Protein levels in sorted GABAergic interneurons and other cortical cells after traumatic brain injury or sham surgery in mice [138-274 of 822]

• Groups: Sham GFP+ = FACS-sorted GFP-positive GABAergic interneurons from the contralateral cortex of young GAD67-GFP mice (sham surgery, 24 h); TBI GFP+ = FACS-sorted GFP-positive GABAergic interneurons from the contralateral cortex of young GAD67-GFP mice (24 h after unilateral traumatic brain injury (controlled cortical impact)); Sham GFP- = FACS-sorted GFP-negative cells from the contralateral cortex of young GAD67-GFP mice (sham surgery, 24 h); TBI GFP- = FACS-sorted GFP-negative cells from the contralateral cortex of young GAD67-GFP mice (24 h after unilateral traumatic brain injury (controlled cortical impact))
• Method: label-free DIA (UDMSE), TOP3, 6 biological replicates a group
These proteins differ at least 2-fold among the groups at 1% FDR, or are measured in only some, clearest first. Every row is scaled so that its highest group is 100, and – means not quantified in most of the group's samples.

• Ppic	Sham GFP+ = 18, TBI GFP+ = 26, Sham GFP- = 100, TBI GFP- = 86
• Camk2d	Sham GFP+ = 32, TBI GFP+ = 21, Sham GFP- = 100, TBI GFP- = 92
• Trim2	Sham GFP+ = 99, TBI GFP+ = 100, Sham GFP- = 35, TBI GFP- = 30
• D1Pas1	Sham GFP+ = 96, TBI GFP+ = 100, Sham GFP- = 24, TBI GFP- = 22
• Ift172	Sham GFP+ = 48, TBI GFP+ = 100, Sham GFP- = 12, TBI GFP- = 13
• Gnai2	Sham GFP+ = 36, TBI GFP+ = 36, Sham GFP- = 100, TBI GFP- = 95
• Khdrbs3	Sham GFP+ = 100, TBI GFP+ = 78, Sham GFP- = 26, TBI GFP- = 31
• Tra2a	Sham GFP+ = 96, TBI GFP+ = 100, Sham GFP- = 28, TBI GFP- = 31
• Tuba4a	Sham GFP+ = 36, TBI GFP+ = 57, Sham GFP- = 100, TBI GFP- = 97
• Usp9x	Sham GFP+ = 100, TBI GFP+ = 87, Sham GFP- = 18, TBI GFP- = 25
• Plxnb1	Sham GFP+ = 100, TBI GFP+ = 77, Sham GFP- = 17, TBI GFP- = 21
• Nfix	Sham GFP+ = 100, TBI GFP+ = 94, Sham GFP- = 31, TBI GFP- = 32
• Rap1b	Sham GFP+ = 29, TBI GFP+ = 30, Sham GFP- = 100, TBI GFP- = 99
• Pik3cg	Sham GFP+ = 93, TBI GFP+ = 100, Sham GFP- = 9, TBI GFP- = –
• Sfmbt2	Sham GFP+ = 5, TBI GFP+ = –, Sham GFP- = 100, TBI GFP- = 96
• Gstm2	Sham GFP+ = 19, TBI GFP+ = 24, Sham GFP- = 100, TBI GFP- = 75
• Txnrd1	Sham GFP+ = 100, TBI GFP+ = 93, Sham GFP- = 27, TBI GFP- = 30
• Dclk2	Sham GFP+ = 100, TBI GFP+ = 95, Sham GFP- = 16, TBI GFP- = 25
• Nek7	Sham GFP+ = 28, TBI GFP+ = –, Sham GFP- = 99, TBI GFP- = 100
• Arhgef28	Sham GFP+ = 71, TBI GFP+ = 100, Sham GFP- = 17, TBI GFP- = 19
• Ppt1	Sham GFP+ = 17, TBI GFP+ = 22, Sham GFP- = 100, TBI GFP- = 94
• Map1lc3b	Sham GFP+ = 100, TBI GFP+ = 85, Sham GFP- = 31, TBI GFP- = 32
• S100a11	Sham GFP+ = 17, TBI GFP+ = 24, Sham GFP- = 62, TBI GFP- = 100
• Sh3gl2	Sham GFP+ = 100, TBI GFP+ = 90, Sham GFP- = 31, TBI GFP- = 27
• Stmn2	Sham GFP+ = 64, TBI GFP+ = 100, Sham GFP- = 33, TBI GFP- = 24
• Asah1	Sham GFP+ = 33, TBI GFP+ = 31, Sham GFP- = 100, TBI GFP- = 94
• Fmnl1	Sham GFP+ = 13, TBI GFP+ = –, Sham GFP- = 78, TBI GFP- = 100
• Ctsz	Sham GFP+ = 33, TBI GFP+ = 34, Sham GFP- = 100, TBI GFP- = 94
• Efhd1	Sham GFP+ = 35, TBI GFP+ = 28, Sham GFP- = 100, TBI GFP- = 77
• Abr	Sham GFP+ = 25, TBI GFP+ = 23, Sham GFP- = 87, TBI GFP- = 100
• Lrrcc1	Sham GFP+ = 31, TBI GFP+ = 34, Sham GFP- = 100, TBI GFP- = 86
• Rps6ka3	Sham GFP+ = 44, TBI GFP+ = 14, Sham GFP- = 89, TBI GFP- = 100
• Syngr1	Sham GFP+ = 24, TBI GFP+ = 35, Sham GFP- = 85, TBI GFP- = 100
• Prkar1a	Sham GFP+ = 34, TBI GFP+ = 41, Sham GFP- = 91, TBI GFP- = 100
• Evpl	Sham GFP+ = 100, TBI GFP+ = 69, Sham GFP- = 10, TBI GFP- = 9
• Was	Sham GFP+ = 64, TBI GFP+ = 100, Sham GFP- = 11, TBI GFP- = 14
• Msh6	Sham GFP+ = 100, TBI GFP+ = 88, Sham GFP- = 18, TBI GFP- = 31
• Cap1	Sham GFP+ = 30, TBI GFP+ = 37, Sham GFP- = 100, TBI GFP- = 96
• Snap23	Sham GFP+ = 22, TBI GFP+ = –, Sham GFP- = 82, TBI GFP- = 100
• Bpnt2	Sham GFP+ = 98, TBI GFP+ = 100, Sham GFP- = 25, TBI GFP- = 32
• Ncald	Sham GFP+ = 80, TBI GFP+ = 100, Sham GFP- = 25, TBI GFP- = 21
• Elavl3	Sham GFP+ = 100, TBI GFP+ = 92, Sham GFP- = 24, TBI GFP- = 34
• Hmgcs2	Sham GFP+ = 23, TBI GFP+ = 24, Sham GFP- = 89, TBI GFP- = 100
• Hnrnpll	Sham GFP+ = 100, TBI GFP+ = 93, Sham GFP- = 31, TBI GFP- = 33
• Rbfox2	Sham GFP+ = 100, TBI GFP+ = 80, Sham GFP- = 25, TBI GFP- = 21
• Ocrl	Sham GFP+ = 66, TBI GFP+ = 100, Sham GFP- = 17, TBI GFP- = 21
• Aldoc	Sham GFP+ = 27, TBI GFP+ = 35, Sham GFP- = 100, TBI GFP- = 90
• Dclk1	Sham GFP+ = 88, TBI GFP+ = 100, Sham GFP- = 22, TBI GFP- = 19
• Tnrc18	Sham GFP+ = 17, TBI GFP+ = 21, Sham GFP- = 84, TBI GFP- = 100
• Stat5b	Sham GFP+ = 18, TBI GFP+ = 22, Sham GFP- = 91, TBI GFP- = 100
• Padi2	Sham GFP+ = 22, TBI GFP+ = 28, Sham GFP- = 97, TBI GFP- = 100
• Eml4	Sham GFP+ = 16, TBI GFP+ = 32, Sham GFP- = 100, TBI GFP- = 99
• Capza2	Sham GFP+ = 36, TBI GFP+ = 40, Sham GFP- = 100, TBI GFP- = 88
• Abca9	Sham GFP+ = 28, TBI GFP+ = –, Sham GFP- = 100, TBI GFP- = 80
• Hprt1	Sham GFP+ = 32, TBI GFP+ = 40, Sham GFP- = 100, TBI GFP- = 100
• Hdgfl3	Sham GFP+ = 100, TBI GFP+ = 86, Sham GFP- = 30, TBI GFP- = 31
• Kctd16	Sham GFP+ = 34, TBI GFP+ = 26, Sham GFP- = 61, TBI GFP- = 100
• Hbb-b2	Sham GFP+ = 24, TBI GFP+ = 38, Sham GFP- = 100, TBI GFP- = 91
• Myo1f	Sham GFP+ = 35, TBI GFP+ = 23, Sham GFP- = 82, TBI GFP- = 100
• Ash1l	Sham GFP+ = 49, TBI GFP+ = 100, Sham GFP- = 15, TBI GFP- = 13
• Ccdc22	Sham GFP+ = 39, TBI GFP+ = 32, Sham GFP- = 100, TBI GFP- = 88
• Pclo	Sham GFP+ = 32, TBI GFP+ = 27, Sham GFP- = 100, TBI GFP- = 92
• Spg11	Sham GFP+ = 6, TBI GFP+ = 6, Sham GFP- = 18, TBI GFP- = 100
• Erp29	Sham GFP+ = 37, TBI GFP+ = 42, Sham GFP- = 91, TBI GFP- = 100
• Gmpr	Sham GFP+ = 15, TBI GFP+ = –, Sham GFP- = 100, TBI GFP- = 79
• Hsd17b11	Sham GFP+ = 40, TBI GFP+ = 40, Sham GFP- = 89, TBI GFP- = 100
• Acox3	Sham GFP+ = 24, TBI GFP+ = 27, Sham GFP- = 78, TBI GFP- = 100
• Knl1	Sham GFP+ = 30, TBI GFP+ = 50, Sham GFP- = 98, TBI GFP- = 100
• Glud1	Sham GFP+ = 36, TBI GFP+ = 46, Sham GFP- = 100, TBI GFP- = 95
• Wnk4	Sham GFP+ = –, TBI GFP+ = 6, Sham GFP- = 100, TBI GFP- = 54
• Serpinc1	Sham GFP+ = 100, TBI GFP+ = 83, Sham GFP- = 16, TBI GFP- = 21
• C1qb	Sham GFP+ = 23, TBI GFP+ = 18, Sham GFP- = 78, TBI GFP- = 100
• Syn1	Sham GFP+ = 90, TBI GFP+ = 100, Sham GFP- = 33, TBI GFP- = 34
• Cetn2	Sham GFP+ = 25, TBI GFP+ = 27, Sham GFP- = 99, TBI GFP- = 100
• Suclg2	Sham GFP+ = 36, TBI GFP+ = 40, Sham GFP- = 100, TBI GFP- = 100
• Dnajc9	Sham GFP+ = 100, TBI GFP+ = 89, Sham GFP- = 38, TBI GFP- = 36
• Napb	Sham GFP+ = 78, TBI GFP+ = 100, Sham GFP- = 26, TBI GFP- = 27
• Ndrg1	Sham GFP+ = 19, TBI GFP+ = –, Sham GFP- = 100, TBI GFP- = 93
• Nasp	Sham GFP+ = 100, TBI GFP+ = 76, Sham GFP- = 30, TBI GFP- = 30
• Arl3	Sham GFP+ = 100, TBI GFP+ = 92, Sham GFP- = 38, TBI GFP- = 44
• Uchl1	Sham GFP+ = 100, TBI GFP+ = 86, Sham GFP- = 21, TBI GFP- = 25
• Alpk3	Sham GFP+ = 86, TBI GFP+ = 100, Sham GFP- = 21, TBI GFP- = 27
• Dhx57	Sham GFP+ = 24, TBI GFP+ = 10, Sham GFP- = 100, TBI GFP- = 64
• Sqor	Sham GFP+ = 28, TBI GFP+ = 22, Sham GFP- = 100, TBI GFP- = 91
• Arl11	Sham GFP+ = –, TBI GFP+ = 18, Sham GFP- = 100, TBI GFP- = 76
• Tagln3	Sham GFP+ = 89, TBI GFP+ = 100, Sham GFP- = 35, TBI GFP- = 35
• Add3	Sham GFP+ = 34, TBI GFP+ = 40, Sham GFP- = 90, TBI GFP- = 100
• Capza1	Sham GFP+ = 38, TBI GFP+ = 37, Sham GFP- = 89, TBI GFP- = 100
• Smarcd2	Sham GFP+ = 27, TBI GFP+ = 39, Sham GFP- = 100, TBI GFP- = 98
• Cul4b	Sham GFP+ = 95, TBI GFP+ = 100, Sham GFP- = 31, TBI GFP- = 31
• Pcbp3	Sham GFP+ = 100, TBI GFP+ = 94, Sham GFP- = 30, TBI GFP- = 34
• Mef2a	Sham GFP+ = 25, TBI GFP+ = –, Sham GFP- = 100, TBI GFP- = 80
• Elavl4	Sham GFP+ = 93, TBI GFP+ = 100, Sham GFP- = 21, TBI GFP- = 18
• Cdc42	Sham GFP+ = 14, TBI GFP+ = 17, Sham GFP- = 100, TBI GFP- = 75
• Pygm	Sham GFP+ = 33, TBI GFP+ = 26, Sham GFP- = 100, TBI GFP- = 83
• Hexb	Sham GFP+ = 28, TBI GFP+ = 28, Sham GFP- = 91, TBI GFP- = 100
• Sbf1	Sham GFP+ = 6, TBI GFP+ = –, Sham GFP- = 57, TBI GFP- = 100
• Tubb2b	Sham GFP+ = 100, TBI GFP+ = 99, Sham GFP- = 46, TBI GFP- = 50
• Pacsin2	Sham GFP+ = 26, TBI GFP+ = 33, Sham GFP- = 99, TBI GFP- = 100
• Rnh1	Sham GFP+ = 37, TBI GFP+ = 42, Sham GFP- = 100, TBI GFP- = 99
• Tagln2	Sham GFP+ = 37, TBI GFP+ = 36, Sham GFP- = 82, TBI GFP- = 100
• Ctsl	Sham GFP+ = 24, TBI GFP+ = 31, Sham GFP- = 100, TBI GFP- = 85
• Actn1	Sham GFP+ = 39, TBI GFP+ = 41, Sham GFP- = 96, TBI GFP- = 100
• Jpt1	Sham GFP+ = 100, TBI GFP+ = 91, Sham GFP- = 22, TBI GFP- = 25
• Pygl	Sham GFP+ = –, TBI GFP+ = 27, Sham GFP- = 100, TBI GFP- = 98
• Gpd2	Sham GFP+ = 27, TBI GFP+ = 35, Sham GFP- = 98, TBI GFP- = 100
• Cplx1	Sham GFP+ = 73, TBI GFP+ = 100, Sham GFP- = 29, TBI GFP- = 40
• Itga6	Sham GFP+ = 26, TBI GFP+ = –, Sham GFP- = 99, TBI GFP- = 100
• Strbp	Sham GFP+ = 100, TBI GFP+ = 81, Sham GFP- = 33, TBI GFP- = 38
• Ybx2	Sham GFP+ = 83, TBI GFP+ = 100, Sham GFP- = 27, TBI GFP- = 35
• Myo18a	Sham GFP+ = 33, TBI GFP+ = 38, Sham GFP- = 100, TBI GFP- = 88
• Gnai1	Sham GFP+ = 19, TBI GFP+ = 12, Sham GFP- = 100, TBI GFP- = 62
• Rapgef2	Sham GFP+ = 46, TBI GFP+ = 100, Sham GFP- = 13, TBI GFP- = 13
• Macroh2a2	Sham GFP+ = 100, TBI GFP+ = 95, Sham GFP- = 32, TBI GFP- = 28
• Tmem263	Sham GFP+ = 97, TBI GFP+ = 100, Sham GFP- = –, TBI GFP- = 28
• Nudt10	Sham GFP+ = 97, TBI GFP+ = 100, Sham GFP- = 35, TBI GFP- = –
• Decr1	Sham GFP+ = 37, TBI GFP+ = 37, Sham GFP- = 98, TBI GFP- = 100
• Mcm3	Sham GFP+ = 100, TBI GFP+ = 79, Sham GFP- = 33, TBI GFP- = 29
• Lactb	Sham GFP+ = 30, TBI GFP+ = 32, Sham GFP- = 95, TBI GFP- = 100
• Slc1a3	Sham GFP+ = 21, TBI GFP+ = 37, Sham GFP- = 88, TBI GFP- = 100
• Dmxl1	Sham GFP+ = 93, TBI GFP+ = 100, Sham GFP- = 30, TBI GFP- = 29
• Arfgef1	Sham GFP+ = 40, TBI GFP+ = 29, Sham GFP- = 100, TBI GFP- = 92
• Rab43	Sham GFP+ = 41, TBI GFP+ = 100, Sham GFP- = 19, TBI GFP- = 13
• Pnkp	Sham GFP+ = 74, TBI GFP+ = 100, Sham GFP- = 17, TBI GFP- = 16
• H1-6	Sham GFP+ = 25, TBI GFP+ = 57, Sham GFP- = 100, TBI GFP- = 53
• Aldh1l2	Sham GFP+ = 100, TBI GFP+ = 95, Sham GFP- = 45, TBI GFP- = 38
• Calb2	Sham GFP+ = 100, TBI GFP+ = 55, Sham GFP- = 15, TBI GFP- = 18
• Nova1	Sham GFP+ = 100, TBI GFP+ = 93, Sham GFP- = 30, TBI GFP- = 25
• Nwd1	Sham GFP+ = 27, TBI GFP+ = 30, Sham GFP- = 100, TBI GFP- = 98
• Vim	Sham GFP+ = 37, TBI GFP+ = 36, Sham GFP- = 91, TBI GFP- = 100
• Praf2	Sham GFP+ = 85, TBI GFP+ = 100, Sham GFP- = 23, TBI GFP- = –
• Tln1	Sham GFP+ = 35, TBI GFP+ = 37, Sham GFP- = 92, TBI GFP- = 100
• Dennd10	Sham GFP+ = 21, TBI GFP+ = –, Sham GFP- = 100, TBI GFP- = 89
• Arpc4	Sham GFP+ = 46, TBI GFP+ = 44, Sham GFP- = 92, TBI GFP- = 100
• Wnk1	Sham GFP+ = 22, TBI GFP+ = 12, Sham GFP- = 100, TBI GFP- = 75
• Gng5	Sham GFP+ = 27, TBI GFP+ = 35, Sham GFP- = 92, TBI GFP- = 100
• Taok2	Sham GFP+ = 51, TBI GFP+ = 100, Sham GFP- = 18, TBI GFP- = 17